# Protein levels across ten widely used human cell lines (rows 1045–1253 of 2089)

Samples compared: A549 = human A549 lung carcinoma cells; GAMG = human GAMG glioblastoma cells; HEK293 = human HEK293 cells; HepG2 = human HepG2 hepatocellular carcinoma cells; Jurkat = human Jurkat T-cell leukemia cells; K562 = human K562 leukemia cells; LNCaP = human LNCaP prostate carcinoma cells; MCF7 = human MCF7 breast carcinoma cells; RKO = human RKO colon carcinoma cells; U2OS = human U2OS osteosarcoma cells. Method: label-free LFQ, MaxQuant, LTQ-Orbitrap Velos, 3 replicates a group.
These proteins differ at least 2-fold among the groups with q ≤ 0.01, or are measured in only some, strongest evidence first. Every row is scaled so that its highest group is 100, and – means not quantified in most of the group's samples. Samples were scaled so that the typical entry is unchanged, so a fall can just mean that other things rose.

| gene | protein name | A549 | GAMG | HEK293 | HepG2 | Jurkat | K562 | LNCaP | MCF7 | RKO | U2OS |
| --- | --- | --- | --- | --- | --- | --- | --- | --- | --- | --- | --- |
| RNF139 | E3 ubiquitin-protein ligase RNF139 | 5 | 2 | 2 | 6 | 22 | – | 9 | 100 | – | 15 |
| CORO2A | Coronin-2A | – | 2 | 21 | 41 | 55 | 29 | 74 | 25 | 8 | 100 |
| HMMR | Hyaluronan mediated motility receptor | 77 | 26 | 52 | 4 | 56 | 100 | 19 | 13 | 17 | 96 |
| NDRG2 | Protein NDRG2 | 17 | 11 | 8 | 75 | 20 | 51 | 100 | 2 | – | 56 |
| RASA2 | Ras GTPase-activating protein 2 | 5 | 15 | 16 | 12 | 100 | 23 | 3 | 3 | 34 | 12 |
| CDK5 | Cyclin-dependent kinase 5 | 24 | 42 | 38 | 40 | 100 | 37 | 46 | 26 | 48 | 6 |
| FGL1 | Fibrinogen-like protein 1 | – | – | – | 100 | 4 | – | – | 1 | – | – |
| UTRN | Utrophin | 29 | 59 | 28 | 100 | 12 | 9 | 59 | 9 | 7 | 39 |
| PCYOX1 | Prenylcysteine oxidase 1 | 26 | 32 | 18 | 100 | 13 | 7 | 17 | 22 | 14 | 15 |
| MMP2 | 72 kDa type IV collagenase | – | 100 | – | – | 1 | – | – | – | – | 44 |
| GRK2 | Beta-adrenergic receptor kinase 1 | 7 | 8 | 18 | 6 | 100 | 9 | 20 | 16 | 6 | 10 |
| FKBP14 | Peptidyl-prolyl cis-trans isomerase FKBP14 | 6 | 28 | 60 | 46 | 3 | 19 | 11 | 6 | 12 | 100 |
| HAPLN1 | Hyaluronan and proteoglycan link protein 1 | – | – | 2 | 5 | – | – | 15 | 10 | – | 100 |
| SPINT2 | Kunitz-type protease inhibitor 2 | 65 | 2 | – | – | 4 | – | 25 | 100 | – | – |
| ACADM | Medium-chain specific acyl-CoA dehydrogenase, mitochondrial | 7 | 16 | 16 | 36 | 48 | 27 | 100 | 8 | 34 | 16 |
| SDCBP | Syntenin-1 | 34 | 100 | 35 | 3 | 11 | 16 | 9 | 5 | 29 | 14 |
| SHCBP1 | SHC SH2 domain-binding protein 1 | 38 | 31 | 32 | 5 | 40 | 31 | 4 | 75 | 29 | 100 |
| RMND1 | Required for meiotic nuclear division protein 1 homolog | 4 | 6 | 7 | 77 | 19 | 14 | 53 | 100 | 39 | 48 |
| TTC19 | Tetratricopeptide repeat protein 19, mitochondrial | 13 | 6 | 29 | 4 | 24 | 43 | 100 | 27 | 33 | 3 |
| SRGAP1 | SLIT-ROBO Rho GTPase-activating protein 1 | 99 | 100 | 5 | 10 | 5 | 11 | 7 | 12 | 8 | 11 |
| BCKDHB | 2-oxoisovalerate dehydrogenase subunit beta, mitochondrial | 3 | 55 | 13 | 12 | 20 | 10 | 100 | 5 | 18 | 3 |
| MAPK3 | Mitogen-activated protein kinase 3 | 4 | 57 | 89 | 48 | 100 | 33 | 30 | 97 | 83 | 56 |
| PIKFYVE | 1-phosphatidylinositol 3-phosphate 5-kinase | 7 | 28 | 48 | 21 | 100 | 22 | 27 | 4 | 80 | 24 |
| MACROD1 | ADP-ribose glycohydrolase MACROD1 | 6 | 21 | 41 | 40 | 44 | 19 | 71 | 100 | 55 | 9 |
| PTRH1 | Peptidyl-tRNA hydrolase | 3 | 18 | – | 4 | 5 | – | 100 | 28 | 46 | 15 |
| LRRC20 | Leucine-rich repeat-containing protein 20 | 19 | 39 | 4 | 22 | 57 | 17 | 13 | 6 | 16 | 100 |
| MANBA | Beta-mannosidase | 2 | 10 | 6 | 100 | 14 | 12 | 87 | 17 | 6 | 6 |
| ARL6 | ADP-ribosylation factor-like protein 6 | 14 | 12 | 58 | 3 | 46 | 14 | 61 | 8 | 14 | 100 |
| FRMD6 | FERM domain-containing protein 6 | – | 38 | 2 | – | – | – | 6 | 6 | 15 | 100 |
| GALNT2 | Polypeptide N-acetylgalactosaminyltransferase 2 | 100 | 65 | 19 | 79 | 83 | 46 | 60 | 17 | 8 | 63 |
| EXOG | Nuclease EXOG, mitochondrial | 27 | 9 | 6 | 4 | 16 | 7 | 100 | 6 | 40 | 18 |
| ADAM15 | Disintegrin and metalloproteinase domain-containing protein 15 | 6 | 4 | 2 | 8 | 4 | 6 | 100 | 27 | 6 | 8 |
| TOP2B | DNA topoisomerase 2-beta | 58 | 16 | 35 | 15 | 100 | 56 | 13 | 27 | 18 | 35 |
| HDGFL3 | Hepatoma-derived growth factor-related protein 3 | 13 | 18 | 63 | – | 100 | 16 | 53 | 16 | 2 | 80 |
| H1-1 | Histone H1.1 | – | – | 3 | – | – | – | – | – | – | 100 |
| CCDC138 | Coiled-coil domain-containing protein 138 | 5 | – | 100 | 5 | 9 | 23 | – | 8 | – | 5 |
| ATP2B4 | Plasma membrane calcium-transporting ATPase 4 | 71 | 100 | 31 | 41 | 66 | 11 | 99 | 19 | 10 | 28 |
| ERBIN | Erbin | 48 | 100 | 10 | 7 | 10 | 19 | 12 | 12 | 16 | 41 |
| SPRYD7 | SPRY domain-containing protein 7 | 18 | 29 | 49 | 27 | 4 | 39 | 100 | 37 | 12 | 9 |
| CHTF18 | Chromosome transmission fidelity protein 18 homolog | 11 | 10 | 40 | 3 | 100 | 36 | 17 | 84 | 22 | 19 |
| LPCAT3 | Lysophospholipid acyltransferase 5 | 15 | 32 | 3 | 100 | 18 | 6 | 53 | 48 | 45 | 9 |
| CAND2 | Cullin-associated NEDD8-dissociated protein 2 | – | 2 | 48 | 5 | 100 | 45 | – | – | 12 | – |
| C11orf54 | Ester hydrolase C11orf54 | 10 | 12 | 7 | 88 | 17 | 13 | 100 | 4 | 19 | 7 |
| IDH1 | Isocitrate dehydrogenase [NADP] cytoplasmic | 29 | 32 | 11 | 100 | 13 | 9 | 52 | 11 | 17 | 16 |
| RAD54L2 | Helicase ARIP4 | 5 | 5 | 67 | 5 | 100 | 19 | 9 | 7 | 7 | 28 |
| CORO1B | Coronin-1B | 32 | 100 | 13 | 25 | 5 | 15 | 19 | 53 | 25 | 10 |
| PLCD3 | 1-phosphatidylinositol 4,5-bisphosphate phosphodiesterase delta-3 | 100 | 64 | 4 | 6 | 13 | – | – | 18 | 18 | 62 |
| HMGB3 | High mobility group protein B3 | 100 | 23 | 33 | 25 | 33 | 4 | 14 | 39 | 16 | 25 |
| SUGT1 | Protein SGT1 homolog | 63 | 23 | 70 | 49 | 97 | 100 | 7 | 31 | 31 | 54 |
| PCYOX1L | Prenylcysteine oxidase 1-like | 3 | 100 | 14 | 12 | 27 | 4 | 71 | 65 | 17 | 14 |
| TRAF7 | E3 ubiquitin-protein ligase TRAF7 | 7 | 6 | 18 | 6 | 8 | 12 | 4 | 100 | 5 | 67 |
| TESC | Calcineurin B homologous protein 3 | 100 | 5 | 2 | 72 | 7 | 17 | 5 | 4 | 10 | – |
| BICC1 | Protein bicaudal C homolog 1 | 100 | 4 | 3 | – | – | 8 | – | 6 | – | 4 |
| AGK | Acylglycerol kinase, mitochondrial | 100 | 36 | 15 | 24 | 18 | 10 | 33 | 21 | 48 | 2 |
| TMEM97 | Sigma intracellular receptor 2 | 72 | 60 | 29 | 100 | 54 | 18 | 21 | 51 | 3 | 74 |
| JPT1 | Jupiter microtubule associated homolog 1 | 52 | 17 | 34 | 6 | 12 | 34 | 11 | 18 | 21 | 100 |
| ZNF512B | Zinc finger protein 512B | 10 | 11 | 100 | 14 | 23 | 16 | 27 | 27 | 2 | 5 |
| NIT1 | Deaminated glutathione amidase | 27 | 24 | 11 | 30 | 88 | 14 | 19 | 6 | 100 | 13 |
| IRF5 | Interferon regulatory factor 5 | 2 | 29 | 10 | – | – | – | 7 | 5 | 100 | – |
| DSG2 | Desmoglein-2 | 100 | 31 | 35 | 32 | 4 | 15 | 52 | 47 | 18 | 14 |
| BAG3 | BAG family molecular chaperone regulator 3 | 39 | 99 | 17 | 10 | 7 | 17 | 10 | 93 | 20 | 100 |
| LRRFIP2 | Leucine-rich repeat flightless-interacting protein 2 | 64 | 62 | 41 | 6 | 42 | 33 | 40 | 3 | 11 | 100 |
| STX16 | Syntaxin-16 | 2 | 24 | 8 | 8 | 21 | 7 | 36 | 100 | 27 | 22 |
| NHERF2 | Na(+)/H(+) exchange regulatory cofactor NHE-RF2 | 97 | 70 | 13 | 13 | 4 | 14 | 56 | 100 | 13 | 24 |
| ETFA | Electron transfer flavoprotein subunit alpha, mitochondrial | 31 | 13 | 18 | 60 | 23 | 22 | 100 | 25 | 8 | 7 |
| RAB31 | Ras-related protein Rab-31 | 5 | 100 | 7 | 10 | 14 | 11 | 6 | 16 | 6 | 52 |
| LIG1 | DNA ligase 1 | 63 | 12 | 65 | 14 | 100 | 84 | 7 | 43 | 19 | 93 |
| PPP2R1B | Serine/threonine-protein phosphatase 2A 65 kDa regulatory subunit A beta isoform | 6 | 11 | 19 | 9 | 37 | 100 | 9 | 9 | 8 | 24 |
| PLCD1 | 1-phosphatidylinositol 4,5-bisphosphate phosphodiesterase delta-1 | 8 | 72 | 32 | 100 | 16 | 92 | 4 | 8 | 14 | 54 |
| RACGAP1 | Rac GTPase-activating protein 1 | 96 | 59 | 100 | 5 | 62 | 40 | 11 | 76 | 29 | 41 |
| MELTF | Melanotransferrin | 89 | 32 | 100 | 8 | 4 | – | 3 | 7 | 7 | 99 |
| LMNA | Prelamin-A/C | 88 | 100 | 22 | 51 | 5 | 24 | 27 | 28 | 14 | 18 |
| C9orf78 | Splicing factor C9orf78 | 23 | 20 | 39 | 9 | 26 | 100 | 5 | 34 | 52 | 39 |
| DAB2IP | Disabled homolog 2-interacting protein | – | 3 | 11 | 100 | – | – | – | 7 | 3 | 9 |
| ABHD2 | Monoacylglycerol lipase ABHD2 | 4 | 11 | – | 6 | – | – | 100 | 14 | – | – |
| RNF213 | E3 ubiquitin-protein ligase RNF213 | 100 | 53 | 10 | 29 | 61 | 14 | 23 | 10 | 13 | 19 |
| C8orf82 | UPF0598 protein C8orf82 | 5 | 9 | 5 | 12 | 6 | 4 | 100 | 22 | 15 | 16 |
| GALNT10 | Polypeptide N-acetylgalactosaminyltransferase 10 | 100 | 43 | – | 3 | – | – | 38 | 11 | – | 10 |
| TCEAL4 | Transcription elongation factor A protein-like 4 | 22 | 31 | 28 | 5 | 3 | 6 | 40 | 100 | 3 | 12 |
| TANC1 | Protein TANC1 | 2 | 5 | 14 | 5 | 4 | 3 | 100 | 9 | 6 | 13 |
| LRRC8D | Volume-regulated anion channel subunit LRRC8D | 24 | 4 | 10 | 48 | 6 | 20 | 100 | 20 | 18 | 6 |
| NIPSNAP3A | Protein NipSnap homolog 3A | 5 | 19 | 4 | 12 | 30 | 14 | 100 | 20 | 18 | 9 |
| COG2 | Conserved oligomeric Golgi complex subunit 2 | 15 | 19 | 5 | 49 | 26 | 13 | 100 | 50 | 47 | 6 |
| SP100 | Nuclear autoantigen Sp-100 | 23 | 95 | 3 | 38 | 44 | 26 | 19 | 16 | 100 | 38 |
| UBQLN4 | Ubiquilin-4 | 22 | 6 | 67 | 21 | 16 | 100 | 41 | 47 | 87 | 37 |
| ERI1 | 3'-5' exoribonuclease 1 | 32 | 37 | 66 | 5 | 100 | 71 | 14 | 27 | 59 | 40 |
| HIBCH | 3-hydroxyisobutyryl-CoA hydrolase, mitochondrial | 44 | 42 | 80 | 100 | 78 | 29 | 60 | 51 | 6 | 40 |
| GRB10 | Growth factor receptor-bound protein 10 | 23 | 65 | 13 | 6 | 20 | 55 | 100 | 4 | 15 | 40 |
| ETFB | Electron transfer flavoprotein subunit beta | 16 | 8 | 11 | 29 | 15 | 23 | 100 | 22 | 24 | 20 |
| LACTB | Serine beta-lactamase-like protein LACTB, mitochondrial | 82 | 100 | 8 | 30 | 22 | 8 | 32 | 37 | 31 | 39 |
| BMP2K | BMP-2-inducible protein kinase | 10 | 22 | 9 | 13 | 9 | 100 | – | 4 | 8 | 37 |
| FUT8 | Alpha-(1,6)-fucosyltransferase | 19 | 62 | 11 | 23 | 32 | 12 | 22 | 100 | 6 | 80 |
| CORO2B | Coronin-2B | 3 | – | 14 | – | – | – | – | – | 75 | 100 |
| GREB1 | Protein GREB1 | – | – | – | 30 | – | 4 | 8 | 100 | 7 | 7 |
| RDH11 | Retinol dehydrogenase 11 | 12 | 11 | 6 | 13 | 9 | 11 | 100 | 11 | 16 | 12 |
| MBOAT2 | Membrane-bound glycerophospholipid O-acyltransferase 2 | – | 31 | 4 | 7 | 38 | 3 | 100 | 6 | 18 | 21 |
| SNUPN | Snurportin-1 | 72 | 19 | 41 | 4 | 26 | 17 | 52 | 11 | 17 | 100 |
| PRKCD | Protein kinase C delta type | 11 | 6 | 26 | 24 | 17 | 12 | 72 | 100 | 50 | 19 |
| CLEC11A | C-type lectin domain family 11 member A | – | – | – | – | 100 | – | – | – | 2 | 2 |
| MIA3 | Transport and Golgi organization protein 1 homolog | 21 | 24 | 29 | 16 | 7 | 35 | 100 | 7 | 12 | 11 |
| HSPBP1 | Hsp70-binding protein 1 | 100 | 10 | 17 | 10 | 16 | 13 | 5 | 19 | 13 | 14 |
| SLC39A10 | Zinc transporter ZIP10 | 36 | 12 | 2 | 52 | 8 | 28 | 32 | 12 | 11 | 100 |
| ALDH1L2 | Mitochondrial 10-formyltetrahydrofolate dehydrogenase | 17 | 8 | 97 | 100 | – | 7 | 9 | 7 | – | 46 |
| ARRB2 | Beta-arrestin-2 | 13 | 3 | 38 | 9 | 93 | 10 | 13 | 11 | 100 | 32 |
| SPECC1L | Cytospin-A | 43 | 31 | 16 | 23 | 5 | 27 | 16 | 37 | 23 | 100 |
| GPAT3 | Glycerol-3-phosphate acyltransferase 3 | 90 | 69 | 26 | 15 | 4 | 26 | – | 8 | 100 | 38 |
| CNP | 2',3'-cyclic-nucleotide 3'-phosphodiesterase | 33 | 32 | 13 | 100 | 24 | 10 | 29 | 7 | 9 | 21 |
| PRKCH | Protein kinase C eta type | 5 | – | 3 | 9 | 100 | – | – | 10 | – | 27 |
| NEDD4 | E3 ubiquitin-protein ligase NEDD4 | 45 | 53 | 31 | 18 | 41 | 58 | 6 | 59 | 100 | 70 |
| TMED3 | Transmembrane emp24 domain-containing protein 3 | 100 | 7 | 2 | 12 | 12 | 3 | 86 | 44 | 4 | 11 |
| RPS6KA4 | Ribosomal protein S6 kinase alpha-4 | 45 | 100 | 5 | 6 | 5 | – | 22 | 96 | 17 | 8 |
| PTPRA | Receptor-type tyrosine-protein phosphatase alpha | 18 | 100 | 3 | 22 | 33 | 12 | 32 | 7 | 15 | 5 |
| RASA3 | Ras GTPase-activating protein 3 | 2 | 100 | 8 | 16 | 11 | 51 | – | 7 | 26 | 19 |
| TGS1 | Trimethylguanosine synthase | 6 | 5 | 19 | 4 | 18 | 19 | 11 | 8 | 100 | 9 |
| ANXA9 | Annexin A9 | – | – | – | 3 | – | 4 | – | 100 | 9 | – |
| ATP13A1 | Endoplasmic reticulum transmembrane helix translocase | 94 | 41 | 34 | 100 | 55 | 68 | 94 | 50 | 57 | 6 |
| ATP9A | Probable phospholipid-transporting ATPase IIA | 18 | 100 | 9 | – | 3 | – | 72 | 94 | 19 | 10 |
| GNPNAT1 | Glucosamine 6-phosphate N-acetyltransferase | 23 | 8 | 23 | 20 | 15 | 13 | 42 | 100 | 47 | 33 |
| EIF4A2 | Eukaryotic initiation factor 4A-II | 13 | 57 | 54 | 91 | 100 | 10 | 53 | 13 | 28 | 28 |
| CLIP2 | CAP-Gly domain-containing linker protein 2 | 21 | 100 | 2 | 27 | 7 | 4 | 4 | 3 | 18 | 10 |
| COTL1 | Coactosin-like protein | 85 | 62 | 24 | 10 | 100 | 18 | 7 | 14 | 37 | 64 |
| ECPAS | Proteasome adapter and scaffold protein ECM29 | 26 | 41 | 34 | 31 | 7 | 46 | 48 | 41 | 100 | 25 |
| CD38 | ADP-ribosyl cyclase/cyclic ADP-ribose hydrolase 1 | 2 | 2 | – | – | 100 | – | – | – | – | 1 |
| THEM6 | Protein THEM6 | 46 | 31 | 11 | 40 | 37 | 12 | 100 | 86 | 48 | 7 |
| PAK1IP1 | p21-activated protein kinase-interacting protein 1 | 100 | 14 | 19 | 42 | 16 | 33 | 7 | 19 | 48 | 7 |
| CDC42BPG | Serine/threonine-protein kinase MRCK gamma | – | – | 3 | 3 | 2 | 31 | 6 | 100 | – | 6 |
| SDF2 | Stromal cell-derived factor 2 | 8 | 100 | 34 | 74 | 18 | 7 | 23 | 32 | 4 | 52 |
| DOCK5 | Dedicator of cytokinesis protein 5 | 100 | 26 | 5 | 12 | 7 | 2 | 15 | 11 | 11 | 21 |
| RPIA | Ribose-5-phosphate isomerase | 6 | 6 | 19 | 54 | 35 | 100 | 11 | 40 | 97 | 38 |
| PANX1 | Pannexin-1 | 3 | 33 | 11 | 8 | 7 | 16 | 10 | 5 | 19 | 100 |
| NHERF1 | Na(+)/H(+) exchange regulatory cofactor NHE-RF1 | 35 | 36 | 12 | 74 | 63 | 21 | 19 | 100 | 12 | 54 |
| PDSS1 | All trans-polyprenyl-diphosphate synthase PDSS1 | 12 | – | 4 | 4 | 3 | 100 | 6 | 46 | 4 | 3 |
| INPP4A | Inositol polyphosphate-4-phosphatase type I A | 4 | 7 | 16 | 3 | 100 | 8 | 11 | 9 | 9 | 10 |
| NUDT8 | Mitochondrial coenzyme A diphosphatase NUDT8 | 5 | 2 | 5 | 13 | 29 | 4 | 100 | 11 | 22 | 3 |
| USP15 | Ubiquitin carboxyl-terminal hydrolase 15 | 29 | 22 | 24 | 20 | 8 | 100 | 22 | 44 | 37 | 31 |
| GINS2 | DNA replication complex GINS protein PSF2 | 36 | 8 | 100 | 4 | 56 | 43 | 13 | 83 | 19 | 34 |
| PLEKHA2 | Pleckstrin homology domain-containing family A member 2 | 3 | 41 | 2 | – | 100 | 23 | 13 | 9 | 26 | – |
| GAA | Lysosomal alpha-glucosidase | 16 | 27 | 29 | 100 | 25 | 5 | 84 | 95 | 30 | 17 |
| DHRS4 | Dehydrogenase/reductase SDR family member 4 | 8 | 14 | 16 | 35 | 59 | 5 | 100 | 33 | 16 | 11 |
| NUF2 | Kinetochore protein Nuf2 | 11 | 48 | 55 | 2 | 27 | 24 | 5 | 23 | 10 | 100 |
| SLC25A16 | Solute carrier family 25 member 16 | 3 | 4 | 3 | – | 9 | – | 100 | 12 | 16 | 10 |
| ARL4C | ADP-ribosylation factor-like protein 4C | 24 | 56 | 4 | – | 100 | – | – | – | – | 10 |
| ALG13 | UDP-N-acetylglucosamine transferase subunit ALG13 | – | 12 | 100 | – | 3 | 37 | 4 | 7 | – | – |
| SLC25A13 | Electrogenic aspartate/glutamate antiporter SLC25A13, mitochondrial | 56 | 45 | 31 | 100 | 7 | 38 | 33 | 46 | 35 | 9 |
| CARS2 | Probable cysteine--tRNA ligase, mitochondrial | 25 | 9 | 34 | 27 | 14 | 4 | 100 | 6 | 27 | 4 |
| TSPAN13 | Tetraspanin-13 | 5 | – | 16 | 10 | 2 | – | 100 | 37 | – | 3 |
| TRIM5 | Tripartite motif-containing protein 5 | 55 | 35 | 6 | 11 | 26 | 17 | 7 | 3 | 12 | 100 |
| CYRIB | CYFIP-related Rac1 interactor B | 49 | 33 | 19 | 34 | 100 | 24 | 8 | 18 | 57 | 34 |
| ARHGEF40 | Rho guanine nucleotide exchange factor 40 | 13 | 46 | 3 | 8 | 4 | – | – | – | 10 | 100 |
| BAG2 | BAG family molecular chaperone regulator 2 | 31 | 15 | 20 | 31 | 23 | 100 | 8 | 19 | 50 | 91 |
| PARVA | Alpha-parvin | 58 | 100 | 9 | 69 | 8 | 2 | 17 | 14 | 39 | 20 |
| QDPR | Dihydropteridine reductase | 31 | 32 | 6 | 100 | 38 | 28 | 31 | 6 | 54 | 43 |
| CHCHD4 | Mitochondrial intermembrane space import and assembly protein 40 | 9 | 11 | 39 | 14 | 24 | 100 | 25 | 20 | 57 | 2 |
| PON3 | Serum paraoxonase/lactonase 3 | 100 | 2 | – | 14 | – | – | – | – | – | – |
| ABHD17B | Alpha/beta hydrolase domain-containing protein 17B | 7 | 11 | 5 | 9 | 100 | – | 5 | – | 8 | 6 |
| MEAK7 | MTOR-associated protein MEAK7 | 100 | 80 | 13 | 12 | 8 | 22 | 14 | 52 | 18 | 36 |
| TST | Thiosulfate sulfurtransferase | 49 | 17 | 10 | 65 | 17 | 6 | 100 | 38 | 22 | 19 |
| QKI | KH domain-containing RNA-binding protein QKI | 78 | 67 | 79 | 77 | 77 | 100 | 27 | 47 | 7 | 81 |
| MAPT | Microtubule-associated protein tau | – | 5 | 40 | 9 | 55 | – | 100 | 61 | – | – |
| B4GALT4 | Beta-1,4-galactosyltransferase 4 | 100 | 4 | – | 13 | 12 | – | 28 | 16 | – | 13 |
| GCDH | Glutaryl-CoA dehydrogenase, mitochondrial | 5 | 15 | 29 | 19 | 29 | 47 | 100 | 34 | 42 | 11 |
| TARBP1 | tRNA (guanosine(18)-2'-O)-methyltransferase TARBP1 | 26 | 16 | 100 | 4 | 78 | 33 | 7 | 8 | 8 | – |
| EIF2AK4 | eIF-2-alpha kinase GCN2 | 12 | 69 | 46 | 41 | 64 | 28 | 100 | 7 | 71 | 55 |
| KIF2C | Kinesin-like protein KIF2C | 12 | 9 | 21 | 5 | 94 | 100 | 4 | 23 | 14 | 87 |
| FARP2 | FERM, ARHGEF and pleckstrin domain-containing protein 2 | 4 | 19 | 21 | 26 | 4 | 10 | 100 | 23 | 11 | 26 |
| PYCR3 | Pyrroline-5-carboxylate reductase 3 | 11 | 12 | 15 | 2 | 10 | 7 | 100 | 35 | 19 | 16 |
| SLC4A7 | Sodium bicarbonate cotransporter 3 | 77 | 100 | 21 | 10 | 49 | 9 | 50 | 15 | 19 | 24 |
| ECT2 | Protein ECT2 | 100 | 33 | 17 | 5 | 18 | 3 | 3 | 66 | 8 | 35 |
| STAT2 | Signal transducer and activator of transcription 2 | 13 | 100 | 8 | 6 | 18 | 28 | 6 | 22 | 4 | 22 |
| MAN2A1 | Alpha-mannosidase 2 | 17 | 20 | 15 | 100 | 7 | 9 | 18 | 36 | 19 | 25 |
| VMP1 | Vacuole membrane protein 1 | 9 | 4 | – | 8 | – | – | 35 | 100 | 3 | 7 |
| SLC25A25 | Mitochondrial adenyl nucleotide antiporter SLC25A25 | 4 | 5 | 7 | 11 | 16 | 24 | 100 | 26 | 39 | 11 |
| SURF4 | Surfeit locus protein 4 | 31 | 65 | 7 | 100 | 30 | 3 | 42 | 43 | 80 | 12 |
| TGFB2 | Transforming growth factor beta-2 proprotein | 14 | 14 | – | 7 | – | 3 | 4 | – | 11 | 100 |
| TXNRD1 | Thioredoxin reductase 1, cytoplasmic | 100 | 51 | 9 | 14 | 32 | 14 | 29 | 19 | 23 | 23 |
| BCAR1 | Breast cancer anti-estrogen resistance protein 1 | 100 | 44 | 19 | 14 | 3 | 19 | 11 | 64 | 14 | 20 |
| LDHC | L-lactate dehydrogenase C chain | – | – | 100 | – | 2 | – | – | 3 | – | – |
| CD74 | HLA class II histocompatibility antigen gamma chain | 4 | 51 | – | 100 | – | – | 2 | 10 | – | – |
| AURKB | Aurora kinase B | 39 | 23 | 22 | 5 | 100 | 60 | 3 | 62 | 14 | 51 |
| PNPLA4 | Patatin-like phospholipase domain-containing protein 4 | 5 | 2 | 12 | 43 | – | 9 | 100 | 7 | 46 | 9 |
| ALG2 | Alpha-1,3/1,6-mannosyltransferase ALG2 | 19 | 41 | 12 | 100 | 12 | 12 | 33 | 40 | 13 | 8 |
| NHLRC3 | NHL repeat-containing protein 3 | 7 | 35 | – | 100 | 2 | 11 | 39 | 4 | 23 | 15 |
| CLU | Clusterin | 47 | 88 | 26 | 32 | 5 | 2 | 9 | 16 | 18 | 100 |
| TDRD7 | Tudor domain-containing protein 7 | 6 | 100 | 17 | 10 | 18 | 4 | 4 | 11 | 32 | 12 |
| ACOX3 | Peroxisomal acyl-coenzyme A oxidase 3 | 29 | 58 | 5 | 16 | 84 | 9 | 98 | 34 | 100 | 94 |
| PUS7L | Pseudouridylate synthase PUS7L | 6 | 8 | 26 | 8 | 8 | 100 | 6 | 15 | 22 | 14 |
| NUFIP2 | FMR1-interacting protein NUFIP2 | 34 | 15 | 45 | 20 | 5 | 100 | 21 | 16 | 44 | 5 |
| HAUS4 | HAUS augmin-like complex subunit 4 | 18 | 23 | 100 | 4 | 52 | 55 | 13 | 20 | 57 | 31 |
| CUEDC1 | CUE domain-containing protein 1 | 25 | 100 | 8 | – | 5 | 6 | – | 2 | – | 31 |
| SH3GLB2 | Endophilin-B2 | 17 | 100 | 67 | 8 | 47 | 24 | 86 | 57 | 79 | 21 |
| TCF25 | Ribosome quality control complex subunit TCF25 | 57 | 41 | 26 | 6 | 6 | 7 | 40 | 100 | 22 | 72 |
| CLCC1 | Chloride channel CLIC-like protein 1 | 92 | 100 | 55 | 40 | 5 | 38 | 78 | 64 | 32 | 41 |
| ZNF280C | Zinc finger protein 280C | 40 | 7 | 35 | 4 | 18 | 10 | 16 | 23 | 100 | 3 |
| GFUS | GDP-L-fucose synthase | 18 | 8 | 15 | 31 | 30 | 29 | 38 | 61 | 100 | 72 |
| PSD3 | PH and SEC7 domain-containing protein 3 | 7 | 100 | 6 | 3 | 3 | 2 | 11 | 11 | 18 | 20 |
| GNE | Bifunctional UDP-N-acetylglucosamine 2-epimerase/N-acetylmannosamine kinase | 89 | 83 | 45 | 47 | 100 | 85 | 6 | 12 | 85 | 67 |
| CHI3L2 | Chitinase-3-like protein 2 | – | – | – | 6 | 100 | – | 3 | – | – | – |
| SLC5A6 | Sodium-dependent multivitamin transporter | 31 | 3 | 10 | 29 | 6 | 100 | 5 | 26 | 9 | 24 |
| TUT1 | Speckle targeted PIP5K1A-regulated poly(A) polymerase | 14 | 13 | 3 | 7 | 22 | 37 | 43 | 100 | 29 | 94 |
| TRMT1 | tRNA (guanine(26)-N(2))-dimethyltransferase | 6 | 19 | 66 | 45 | 13 | 60 | 33 | 24 | 100 | 21 |
| NT5DC3 | 5'-nucleotidase domain-containing protein 3 | 48 | 100 | 45 | 66 | 7 | 13 | 58 | 50 | 65 | 15 |
| GJA1 | Gap junction alpha-1 protein | 11 | 100 | 3 | – | – | – | – | – | – | 13 |
| CD55 | Complement decay-accelerating factor | 65 | 100 | 10 | 10 | 4 | 30 | 14 | 12 | 40 | 17 |
| GALNT1 | Polypeptide N-acetylgalactosaminyltransferase 1 | 68 | 10 | 5 | 48 | 20 | 7 | 100 | 10 | 4 | 6 |
| ITPRIP | Inositol 1,4,5-trisphosphate receptor-interacting protein | 100 | 40 | 13 | 6 | 26 | – | 15 | 3 | 44 | 28 |
| PDLIM2 | PDZ and LIM domain protein 2 | 39 | 74 | 16 | 7 | 24 | – | 8 | 23 | 14 | 100 |
| CDCA2 | Cell division cycle-associated protein 2 | 31 | 6 | 10 | 12 | 7 | 100 | 3 | 15 | 3 | 23 |
| WDR46 | WD repeat-containing protein 46 | 100 | 3 | 10 | 30 | 7 | 18 | 13 | 21 | 25 | 9 |
| SMAD1 | Mothers against decapentaplegic homolog 1 | 5 | 20 | 69 | 4 | 29 | 100 | 14 | 10 | 12 | 4 |